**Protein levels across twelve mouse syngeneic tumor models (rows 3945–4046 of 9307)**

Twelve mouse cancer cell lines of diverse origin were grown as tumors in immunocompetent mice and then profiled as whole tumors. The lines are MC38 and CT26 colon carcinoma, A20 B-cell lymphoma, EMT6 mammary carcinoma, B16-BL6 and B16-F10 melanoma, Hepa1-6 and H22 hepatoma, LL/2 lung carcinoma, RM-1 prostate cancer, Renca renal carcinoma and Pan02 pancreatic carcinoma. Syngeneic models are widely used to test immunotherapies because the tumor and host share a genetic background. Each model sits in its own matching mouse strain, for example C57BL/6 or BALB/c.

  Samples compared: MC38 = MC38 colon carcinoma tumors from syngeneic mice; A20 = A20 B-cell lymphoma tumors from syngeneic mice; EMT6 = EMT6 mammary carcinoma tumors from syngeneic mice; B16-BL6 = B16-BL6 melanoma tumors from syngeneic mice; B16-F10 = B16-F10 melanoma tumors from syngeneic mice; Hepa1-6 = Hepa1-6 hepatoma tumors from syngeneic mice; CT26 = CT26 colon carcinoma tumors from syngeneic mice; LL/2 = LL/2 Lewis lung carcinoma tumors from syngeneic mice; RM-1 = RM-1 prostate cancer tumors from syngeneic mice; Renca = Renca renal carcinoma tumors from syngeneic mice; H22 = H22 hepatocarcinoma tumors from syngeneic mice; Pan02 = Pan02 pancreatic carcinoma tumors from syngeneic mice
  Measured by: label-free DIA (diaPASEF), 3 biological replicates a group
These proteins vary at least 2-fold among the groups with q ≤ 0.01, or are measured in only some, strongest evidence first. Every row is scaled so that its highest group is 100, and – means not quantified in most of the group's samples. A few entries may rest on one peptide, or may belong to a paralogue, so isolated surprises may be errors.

| Symbol | Protein id | Name | MC38 | A20 | EMT6 | B16-BL6 | B16-F10 | Hepa1-6 | CT26 | LL/2 | RM-1 | Renca | H22 | Pan02 |
| --- | --- | --- | --- | --- | --- | --- | --- | --- | --- | --- | --- | --- | --- | --- |
| Kif16b | B1AVY7 | Kinesin-like protein KIF16B | 27 | 43 | 51 | 100 | 82 | 83 | 45 | 36 | 55 | 51 | 84 | 42 |
| Gpn3 | Q9D3W4 | GPN-loop GTPase 3 | 49 | 100 | 25 | 25 | 24 | 27 | 26 | 25 | 35 | 24 | 45 | 27 |
| Ppig | A2AR02 | Peptidyl-prolyl cis-trans isomerase G | 50 | 66 | 51 | 46 | 84 | 24 | 71 | 60 | 100 | 40 | 42 | 38 |
| Acot13 | Q9CQR4 | Acyl-coenzyme A thioesterase 13 | 26 | 30 | 19 | 40 | 38 | 22 | 22 | 37 | 27 | 100 | 52 | 29 |
| Zcchc17 | Q9ESX4 | Zinc finger CCHC domain-containing protein 17 | 26 | 100 | 47 | 54 | 62 | 27 | 36 | 48 | 61 | 49 | 26 | 40 |
| Krr1 | Q8BGA5 | KRR1 small subunit processome component homolog | 50 | 100 | 32 | 42 | 53 | 50 | 50 | 61 | 49 | 25 | 42 | 24 |
| Dctd | Q8K2D6 | Deoxycytidylate deaminase | 15 | 65 | 57 | 100 | 61 | – | 44 | 50 | 49 | 27 | 35 | 21 |
| Dtl | Q3TLR7 | Denticleless protein homolog | 38 | 47 | 27 | 41 | 35 | 20 | 47 | 59 | 27 | 30 | 100 | 18 |
| Rab24 | P35290 | Ras-related protein Rab-24 | 45 | 35 | 69 | 65 | 100 | 36 | 72 | 69 | 49 | 64 | 27 | 52 |
| Csk | P41241 | Tyrosine-protein kinase CSK | 34 | 100 | 48 | 37 | 31 | 34 | 28 | 39 | 34 | 38 | 42 | 55 |
| Tlr7 | P58681 | Toll-like receptor 7 | 100 | 38 | 74 | 23 | 25 | 30 | 55 | 98 | 31 | 48 | 38 | 83 |
| Coil | Q5SU73 | Coilin | 56 | 100 | 25 | 65 | 79 | 51 | 31 | 54 | 58 | 38 | 85 | 30 |
| Rnaseh2c | Q9CQ18 | Ribonuclease H2 subunit C | 75 | 100 | 24 | 42 | 41 | 47 | 55 | 58 | 46 | 41 | 72 | 60 |
| Eif4e3 | Q9DBB5 | Eukaryotic translation initiation factor 4E type 3 | 35 | 35 | 92 | 83 | 60 | 100 | 26 | 92 | 45 | 19 | 38 | 47 |
| Cpm | Q80V42 | Carboxypeptidase M | – | 73 | – | – | 13 | 100 | – | 13 | 27 | – | – | 6 |
| Eif4enif1 | Q9EST3 | Eukaryotic translation initiation factor 4E transporter | 30 | 100 | 28 | 72 | 67 | 78 | 31 | 43 | 71 | 27 | 60 | 28 |
| Slc25a21 | Q8BZ09 | Mitochondrial 2-oxodicarboxylate carrier | – | – | – | – | 5 | 31 | – | 100 | – | – | 51 | – |
| Metap1 | Q8BP48 | Methionine aminopeptidase 1 | 77 | 66 | 50 | 32 | 39 | 79 | 74 | 100 | 81 | 77 | 54 | 53 |
| Pex10 | B1AUE5 | Peroxisome biogenesis factor 10 | 46 | 31 | 24 | 58 | 100 | 40 | 35 | 54 | 41 | 63 | 30 | 25 |
| Snx5 | Q9D8U8 | Sorting nexin-5 | 71 | 33 | 53 | 45 | 29 | 70 | 73 | 72 | 46 | 100 | 85 | 66 |
| Saa2 | P05367 | Serum amyloid A-2 protein | – | – | 3 | – | – | 2 | 3 | 2 | 100 | – | 2 | 2 |
| Tmx4 | Q8C0L0 | Thioredoxin-related transmembrane protein 4 | 38 | 32 | 48 | 98 | 100 | 31 | 91 | 86 | 97 | 46 | 44 | 59 |
| Sypl1 | O09117 | Synaptophysin-like protein 1 | 65 | 77 | 67 | 79 | 100 | 16 | 53 | 63 | 37 | 77 | 40 | 56 |
| Fiz1 | Q9WTJ4 | Flt3-interacting zinc finger protein 1 | 51 | 85 | 31 | 43 | 51 | 100 | 71 | 44 | 58 | 29 | 51 | 42 |
| Clock | O08785 | Circadian locomoter output cycles protein kaput | 62 | 21 | 45 | 61 | 58 | 55 | 100 | 49 | 43 | 94 | 48 | 59 |
| Pptc7 | Q6NVE9 | Protein phosphatase PTC7 homolog | 60 | 94 | 47 | 38 | 41 | 86 | 100 | 63 | 51 | 46 | 27 | 45 |
| Akr1b1 | P45376 | Aldo-keto reductase family 1 member B1 | 47 | 56 | 46 | 53 | 28 | 51 | 41 | 64 | 24 | 100 | 57 | 63 |
| Lta4h | P24527 | Leukotriene A-4 hydrolase | 54 | 23 | 45 | 100 | 41 | 43 | 37 | 42 | 28 | 54 | 46 | 58 |
| Myh10 | Q61879 | Myosin-10 | 24 | 19 | 45 | 19 | 24 | 49 | 28 | 35 | 23 | 31 | 42 | 100 |
| Mapre2 | Q8R001 | Microtubule-associated protein RP/EB family member 2 | 38 | 100 | 55 | 58 | 37 | 53 | 44 | 36 | 44 | 23 | 56 | 48 |
| Ift52 | Q62559 | Intraflagellar transport protein 52 homolog | 25 | 19 | 24 | 20 | 28 | 14 | 27 | 24 | 42 | 100 | 31 | 57 |
| Cyb5d2 | Q5SSH8 | Neuferricin | 57 | 50 | 21 | 38 | 81 | 29 | 31 | 46 | 32 | 59 | 23 | 100 |
| P2ry12 | Q9CPV9 | P2Y purinoceptor 12 | 83 | 22 | 69 | 24 | – | 26 | 40 | 50 | 18 | 38 | 11 | 100 |
| Itga11 | P61622 | Integrin alpha-11 | 12 | 5 | 26 | 9 | 13 | 24 | 7 | – | 6 | 9 | 14 | 100 |
| Dbi | P31786 | Acyl-CoA-binding protein | 33 | 27 | 27 | 100 | 44 | 36 | 26 | 59 | 29 | 81 | 32 | 36 |
| Smad1 | P70340 | Mothers against decapentaplegic homolog 1 | 42 | 28 | 56 | 49 | 42 | 100 | 52 | 57 | 64 | 39 | 32 | 65 |
| Paat | Q9D2Q3 | ATPase PAAT | 78 | 31 | 40 | 100 | 70 | 52 | 30 | 34 | 65 | 33 | 46 | 30 |
| Mgst2 | A2RST1 | Microsomal glutathione S-transferase 2 | – | – | – | – | – | 100 | – | 5 | 7 | 11 | – | – |
| Bnip3l | Q9Z2F7 | BCL2/adenovirus E1B 19 kDa protein-interacting protein 3-like | 36 | 51 | 30 | 51 | 100 | 22 | 45 | 40 | 63 | 84 | 23 | 54 |
| Coq3 | Q8BMS4 | Ubiquinone biosynthesis O-methyltransferase, mitochondrial | 30 | 55 | 47 | 80 | 100 | 51 | 83 | 31 | 41 | 26 | 72 | 29 |
| Ythdc2 | B2RR83 | 3'-5' RNA helicase YTHDC2 | 59 | 100 | 33 | 55 | 33 | 51 | 63 | 44 | 33 | 36 | 66 | 29 |
| Zranb2 | Q9R020 | Zinc finger Ran-binding domain-containing protein 2 | 23 | 75 | 32 | 83 | 56 | 47 | 39 | 38 | 100 | 57 | 98 | 23 |
| Helb | Q6NVF4 | DNA helicase B | 44 | 71 | 41 | 55 | 27 | 43 | 59 | 54 | 45 | 100 | 40 | 41 |
| Nrbp1 | Q99J45 | Nuclear receptor-binding protein | 54 | 36 | 100 | 41 | 31 | 67 | 57 | 50 | 71 | 67 | 67 | 69 |
| Ngly1 | Q9JI78 | Peptide-N(4)-(N-acetyl-beta-glucosaminyl)asparagine amidase | 31 | 66 | 36 | 51 | 34 | 100 | 50 | 52 | 88 | 95 | 65 | 84 |
| Slc29a2 | Q61672 | Equilibrative nucleoside transporter 2 | 53 | 29 | 35 | 15 | 21 | 30 | 42 | 23 | 21 | 10 | 100 | 15 |
| Dgcr2 | P98154 | Integral membrane protein DGCR2/IDD | 57 | 38 | 41 | 85 | 100 | 33 | 31 | 61 | 49 | 33 | 17 | 38 |
| Trappc6a | Q78XR0 | Trafficking protein particle complex subunit 6A | 45 | 71 | 30 | 50 | 58 | 53 | 27 | 22 | 20 | 100 | 61 | 35 |
| Trpm7 | Q923J1 | Transient receptor potential cation channel subfamily M member 7 | 50 | 31 | 37 | 41 | 64 | 33 | 100 | 51 | 65 | 46 | 23 | 32 |
| Septin11 | Q8C1B7 | Septin-11 | 82 | 40 | 100 | 41 | 31 | 67 | 75 | 93 | 83 | 62 | 67 | 94 |
| Lrig1 | P70193 | Leucine-rich repeats and immunoglobulin-like domains protein 1 | 21 | – | 85 | – | – | 14 | 100 | 100 | 51 | – | 51 | 26 |
| Cox17 | P56394 | Cytochrome c oxidase copper chaperone | 34 | 67 | 23 | 100 | 79 | 27 | 42 | 32 | 60 | 48 | 43 | 23 |
| Gtf2b | P62915 | Transcription initiation factor IIB | 35 | 92 | 100 | 32 | 37 | 46 | 50 | 53 | 62 | 31 | 58 | 43 |
| Gorab | Q8BRM2 | RAB6-interacting golgin | 32 | 23 | 47 | 89 | 51 | 67 | 88 | 60 | 53 | 51 | 47 | 100 |
| Txnl1 | Q8CDN6 | Thioredoxin-like protein 1 | 59 | 58 | 75 | 43 | 32 | 88 | 61 | 48 | 59 | 54 | 100 | 52 |
| Trim32 | Q8CH72 | E3 ubiquitin-protein ligase TRIM32 | 58 | 47 | 34 | 73 | 100 | 57 | 38 | 46 | 48 | 61 | 34 | 53 |
| Dynlt3 | P56387 | Dynein light chain Tctex-type 3 | 60 | 42 | 23 | 40 | 34 | 100 | 70 | 23 | 24 | 46 | 25 | 93 |
| Fer | P70451 | Tyrosine-protein kinase Fer | 47 | 29 | 58 | 33 | 28 | 33 | 75 | 44 | 53 | 63 | 46 | 100 |
| Acat1 | Q8QZT1 | Acetyl-CoA acetyltransferase, mitochondrial | 36 | 47 | 45 | 100 | 93 | 27 | 55 | 48 | 45 | 67 | 45 | 36 |
| Asap1 | Q9QWY8 | Arf-GAP with SH3 domain, ANK repeat and PH domain-containing protein 1 | 60 | 31 | 100 | 44 | 32 | 85 | 88 | 47 | 53 | 41 | 54 | 75 |
| Stat6 | P52633 | Signal transducer and transcription activator 6 | 47 | 61 | 81 | 60 | 33 | 100 | 58 | 87 | 71 | 77 | 48 | 76 |
| Ndufb6 | Q3UIU2 | NADH dehydrogenase [ubiquinone] 1 beta subcomplex subunit 6 | 48 | 48 | 33 | 70 | 100 | 22 | 58 | 42 | 37 | 75 | 32 | 40 |
| Ppfia2 | Q8BSS9 | Liprin-alpha-2 | 63 | 43 | 38 | 78 | 58 | 100 | 52 | 32 | 35 | 43 | 43 | 53 |
| Thrap3 | Q569Z6 | Thyroid hormone receptor-associated protein 3 | 26 | 59 | 36 | 75 | 100 | 25 | 45 | 33 | 80 | 30 | 52 | 31 |
| Mst1 | P26928 | Hepatocyte growth factor-like protein | 24 | 25 | 57 | 30 | 36 | 30 | 40 | 15 | 22 | 100 | 77 | 43 |
| Shroom4 | Q1W617 | Protein Shroom4 | 33 | 14 | 25 | 48 | 50 | 36 | 36 | 27 | 100 | 23 | 56 | 44 |
| Lamtor1 | Q9CQ22 | Ragulator complex protein LAMTOR1 | 43 | 35 | 35 | 87 | 100 | 28 | 35 | 32 | 29 | 51 | 33 | 35 |
| Phb1 | P67778 | Prohibitin 1 | 38 | 53 | 34 | 73 | 100 | 44 | 51 | 33 | 34 | 41 | 62 | 21 |
| Tmem104 | Q3TB48 | Transmembrane protein 104 | 68 | 43 | 48 | 78 | 100 | 43 | 45 | 44 | 25 | 58 | 33 | 66 |
| Ak6 | Q8VCP8 | Adenylate kinase isoenzyme 6 | 33 | 41 | 21 | 31 | 19 | 37 | 21 | 23 | 27 | 21 | 100 | 25 |
| Slc5a6 | Q5U4D8 | Sodium-dependent multivitamin transporter | 47 | 97 | 40 | 89 | 87 | 20 | 77 | 40 | 18 | 35 | 100 | 20 |
| Cxcr2 | P35343 | C-X-C chemokine receptor type 2 | – | – | 100 | – | – | – | 19 | 4 | 6 | 18 | 33 | 10 |
| Clec12a | Q504P2 | C-type lectin domain family 12 member A | 85 | 100 | 95 | 32 | 27 | 29 | 50 | 50 | 25 | 33 | 57 | 72 |
| Wdr19 | Q3UGF1 | WD repeat-containing protein 19 | 69 | 22 | 66 | 73 | 56 | 27 | 64 | 47 | 49 | 77 | 35 | 100 |
| Srpk2 | O54781 | SRSF protein kinase 2 | 63 | 62 | 73 | 100 | 60 | 30 | 45 | 74 | 31 | 48 | 46 | 51 |
| Abraxas2 | Q3TCJ1 | BRISC complex subunit Abraxas 2 | 69 | 55 | 59 | 41 | 28 | 100 | 63 | 46 | 53 | 75 | 47 | 65 |
| Mdp1 | Q9D967 | Magnesium-dependent phosphatase 1 | 48 | 44 | 46 | 22 | 22 | 68 | 49 | 26 | 32 | 57 | 45 | 100 |
| Hspa2 | P17156 | Heat shock-related 70 kDa protein 2 | 48 | 37 | 35 | 59 | 55 | 32 | 26 | 38 | 57 | 100 | 49 | 63 |
| Tbr1 | Q64336 | T-box brain protein 1 | 38 | 19 | 53 | 39 | 21 | 100 | 65 | 35 | 25 | 52 | 51 | 37 |
| Map1lc3b | Q9CQV6 | Microtubule-associated protein 1 light chain 3 beta | 100 | 24 | 74 | 41 | 47 | 36 | 41 | 42 | 51 | 58 | 54 | 80 |
| Ccndbp1 | Q3TVC7 | Cyclin-D1-binding protein 1 | 18 | 100 | 10 | 8 | 11 | 10 | 9 | 6 | 7 | 13 | 7 | 12 |
| Tcp11l2 | Q8K1H7 | T-complex protein 11-like protein 2 | 23 | 30 | 35 | 28 | 28 | 49 | 19 | 36 | 100 | 20 | 19 | 51 |
| Ubr5 | Q80TP3 | E3 ubiquitin-protein ligase UBR5 | 47 | 30 | 45 | 41 | 41 | 54 | 47 | 46 | 58 | 30 | 100 | 36 |
| Mybbp1a | Q7TPV4 | Myb-binding protein 1A | 72 | 100 | 45 | 38 | 48 | 64 | 60 | 77 | 97 | 30 | 59 | 31 |
| Cux1 | P53564 | Homeobox protein cut-like 1 | 55 | 47 | 73 | 92 | 90 | 59 | 93 | 78 | 95 | 100 | 32 | 71 |
| Endod1 | Q8C522 | Endonuclease domain-containing 1 protein | 51 | 28 | 68 | 27 | 36 | 64 | 26 | 31 | 24 | 54 | 24 | 100 |
| Aip | O08915 | AH receptor-interacting protein | 81 | 67 | 87 | 43 | 29 | 63 | 81 | 69 | 58 | 56 | 58 | 100 |
| Vav3 | Q9R0C8 | Guanine nucleotide exchange factor VAV3 | 66 | 24 | 100 | 45 | 30 | 23 | 28 | 47 | 40 | 35 | 55 | 48 |
| Ifit2 | Q64112 | Interferon-induced protein with tetratricopeptide repeats 2 | 89 | 12 | 58 | 27 | 13 | 44 | 57 | 44 | 97 | 28 | 96 | 100 |
| Dtd1 | Q9DD18 | D-aminoacyl-tRNA deacylase 1 | 40 | 52 | 30 | 34 | 28 | 50 | 63 | 27 | 40 | 55 | 100 | 24 |
| Scara3 | Q8C850 | Scavenger receptor class A member 3 | 25 | 15 | 100 | – | 9 | 10 | 15 | 32 | 14 | – | 33 | 68 |
| Hif1a | Q61221 | Hypoxia-inducible factor 1-alpha | 44 | 39 | 60 | 100 | 81 | 29 | 34 | 38 | 41 | 72 | 33 | 19 |
| Dhx57 | Q6P5D3 | Putative ATP-dependent RNA helicase DHX57 | 62 | 52 | 64 | 40 | 59 | 63 | 56 | 75 | 87 | 44 | 35 | 100 |
| Zswim8 | Q3UHH1 | Zinc finger SWIM domain-containing protein 8 | 44 | 33 | 87 | 66 | 67 | 66 | 75 | 52 | 78 | 100 | 44 | 76 |
| Abi3 | Q8BYZ1 | ABI gene family member 3 | 60 | 100 | 50 | 16 | 14 | 31 | 26 | 34 | 28 | 25 | 27 | 82 |
| Rsbn1 | Q80T69 | Lysine-specific demethylase 9 | 37 | 55 | 100 | 43 | 43 | 51 | 64 | 53 | 77 | 38 | 40 | 27 |
| Akr1a1 | Q9JII6 | Aldo-keto reductase family 1 member A1 | 37 | 29 | 54 | 66 | 29 | 100 | 35 | 34 | 48 | 73 | 35 | 56 |
| Fbxo3 | Q9DC63 | F-box only protein 3 | 43 | 100 | 34 | 35 | 38 | 77 | 38 | 31 | 54 | 48 | 29 | 47 |
| Hadha | Q8BMS1 | Trifunctional enzyme subunit alpha, mitochondrial | 37 | 73 | 43 | 100 | 79 | 27 | 41 | 44 | 33 | 37 | 28 | 52 |
| Coprs | Q9CQ13 | Coordinator of PRMT5 and differentiation stimulator | 47 | 55 | 21 | 100 | 46 | 21 | 25 | 42 | 18 | 60 | 71 | 35 |
| Mrpl38 | Q8K2M0 | Large ribosomal subunit protein mL38 | 69 | 80 | 31 | 80 | 100 | 43 | 56 | 67 | 61 | 54 | 33 | 35 |
| Pfas | Q5SUR0 | Phosphoribosylformylglycinamidine synthase | 31 | 76 | 34 | 49 | 27 | 100 | 52 | 54 | 60 | 32 | 63 | 47 |